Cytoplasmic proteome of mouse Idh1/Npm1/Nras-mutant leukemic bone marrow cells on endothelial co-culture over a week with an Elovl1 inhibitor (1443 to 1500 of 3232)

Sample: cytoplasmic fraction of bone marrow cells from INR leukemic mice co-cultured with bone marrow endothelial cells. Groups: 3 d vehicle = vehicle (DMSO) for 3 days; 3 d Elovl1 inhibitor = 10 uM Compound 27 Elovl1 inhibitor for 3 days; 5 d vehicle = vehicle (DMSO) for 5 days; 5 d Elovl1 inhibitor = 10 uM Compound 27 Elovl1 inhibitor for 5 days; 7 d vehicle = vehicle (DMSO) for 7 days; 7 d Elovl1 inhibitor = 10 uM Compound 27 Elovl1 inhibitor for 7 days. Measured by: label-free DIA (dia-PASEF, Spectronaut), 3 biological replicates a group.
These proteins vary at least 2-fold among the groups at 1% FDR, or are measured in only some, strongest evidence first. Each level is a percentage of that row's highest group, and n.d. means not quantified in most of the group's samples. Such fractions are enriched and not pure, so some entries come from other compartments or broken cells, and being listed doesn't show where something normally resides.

symbol	accession	protein	3 d vehicle	3 d Elovl1 inhibitor	5 d vehicle	5 d Elovl1 inhibitor	7 d vehicle	7 d Elovl1 inhibitor
Abcc1	O35379	Multidrug resistance-associated protein 1	30	51	40	74	65	100
Fbxo6	Q9QZN4	F-box only protein 6	39	37	51	71	71	100
Kif22	Q3V300	Kinesin-like protein KIF22	100	92	54	46	29	28
Myo1e	E9Q634	Unconventional myosin-Ie	35	36	38	66	35	100
Cdk13	Q69ZA1	Cyclin-dependent kinase 13	100	84	78	58	54	38
Mtrex	Q9CZU3	Exosome RNA helicase MTR4	100	83	90	48	77	42
Ripor2	Q80U16	Rho family-interacting cell polarization regulator 2	55	43	88	63	100	43
Nthl1	O35980	Endonuclease III-like protein 1	100	78	90	49	50	28
Melk	Q61846	Maternal embryonic leucine zipper kinase	99	100	58	64	36	36
Adgrf5	G5E8Q8	Adhesion G protein-coupled receptor F5	39	80	37	100	43	94
Prkx	Q922R0	cAMP-dependent protein kinase catalytic subunit PRKX	41	46	53	75	83	100
Actr2	P61161	Actin-related protein 2	52	45	66	72	94	100
Nr2c2	P49117	Nuclear receptor subfamily 2 group C member 2	100	97	59	44	42	34
Kif20b	Q80WE4	Kinesin-like protein KIF20B	100	94	58	45	36	32
Ddb2	Q99J79	DNA damage-binding protein 2	100	59	65	35	33	30
Nop9	Q8BMC4	Nucleolar protein 9	100	87	90	57	71	41
Wdr70	Q3TWF6	WD repeat-containing protein 70	100	74	70	49	45	40
Umps	P13439	Uridine 5'-monophosphate synthase	100	83	82	55	63	39
Pus7l	Q8CE46	Pseudouridylate synthase PUS7L	100	83	73	60	63	42
Msl1	Q6PDM1	Male-specific lethal 1 homolog	100	87	57	40	31	32
Nipsnap3b	Q9CQE1	Protein NipSnap homolog 3B	36	50	100	85	87	63
Idua	P48441	Alpha-L-iduronidase	38	57	65	75	100	84
Decr1	Q9CQ62	2,4-dienoyl-CoA reductase [(3E)-enoyl-CoA-producing], mitochondrial	67	100	98	59	25	43
Prpf8	Q99PV0	Pre-mRNA-processing-splicing factor 8	100	89	74	52	62	42
Maz	P56671	Myc-associated zinc finger protein	100	74	29	35	13	n.d.
Spag7	Q7TNE3	Sperm-associated antigen 7	100	77	79	59	57	43
Arl11	Q6P3A9	ADP-ribosylation factor-like protein 11	45	40	61	66	100	84
Prorsd1	Q9D820	Prolyl-tRNA synthetase associated domain-containing protein 1	52	43	72	67	84	100
Cep57l1	Q8VDS7	Centrosomal protein CEP57L1	100	93	63	61	44	27
Nit1	Q8VDK1	Deaminated glutathione amidase	54	47	72	72	97	100
Fermt3	Q8K1B8	Fermitin family homolog 3	52	49	68	78	100	97
Prpf18	Q8BM39	Pre-mRNA-splicing factor 18	100	72	83	52	55	36
Q9CQ90	Q9CQ90	Uncharacterized protein C9orf85 homolog	100	81	96	65	40	22
Btg1	P62325	Protein BTG1	48	38	78	67	100	84
Nt5c	Q9JM14	5'(3')-deoxyribonucleotidase, cytosolic type	55	45	63	65	84	100
Arhgap31	A6X8Z5	Rho GTPase-activating protein 31	46	45	66	100	98	85
Anapc16	Q9CPV2	Anaphase-promoting complex subunit 16	100	78	57	58	41	34
Ttc27	Q8CD92	Tetratricopeptide repeat protein 27	100	89	71	71	54	46
Gmpr	Q9DCZ1	GMP reductase 1	100	87	76	55	67	38
Ppp1r8	Q8R3G1	Nuclear inhibitor of protein phosphatase 1	100	88	61	49	52	39
Meak7	Q8K0P3	MTOR-associated protein MEAK7	54	34	79	36	100	36
Shpk	Q9D5J6	Sedoheptulokinase	42	41	69	69	90	100
Pfkp	Q9WUA3	ATP-dependent 6-phosphofructokinase, platelet type	48	51	78	77	100	93
Rab31	Q921E2	Ras-related protein Rab-31	56	43	74	60	100	90
Riox1	Q9JJF3	Ribosomal oxygenase 1	100	88	42	34	44	32
Ufm1	P61961	Ubiquitin-fold modifier 1	34	34	51	60	100	85
Sgk3	Q9ERE3	Serine/threonine-protein kinase Sgk3	100	70	79	61	72	44
Net1	Q9Z206	Neuroepithelial cell-transforming gene 1 protein	98	100	29	49	23	32
Cstf3	Q99LI7	Cleavage stimulation factor subunit 3	100	71	74	40	61	44
Pdrg1	P59048	p53 and DNA damage-regulated protein 1	100	88	92	69	65	46
Fto	Q8BGW1	Alpha-ketoglutarate-dependent dioxygenase FTO	100	73	69	55	53	43
Prune1	Q8BIW1	Exopolyphosphatase PRUNE1	51	45	81	79	100	97
Pwwp3b	Q4VA55	PWWP domain-containing DNA repair factor 3B	55	100	22	39	n.d.	n.d.
Tom1	O88746	Target of Myb1 membrane trafficking protein	60	46	77	65	96	100
Ubash3a	Q3V3E1	Ubiquitin-associated and SH3 domain-containing protein A	94	82	100	61	81	43
Col18a1	P39061	Collagen alpha-1(XVIII) chain	33	53	32	67	45	100
Pdcd11	Q6NS46	Protein RRP5 homolog	75	100	44	41	29	33
Cep44	Q5HZK1	Centrosomal protein of 44 kDa	100	100	70	56	38	35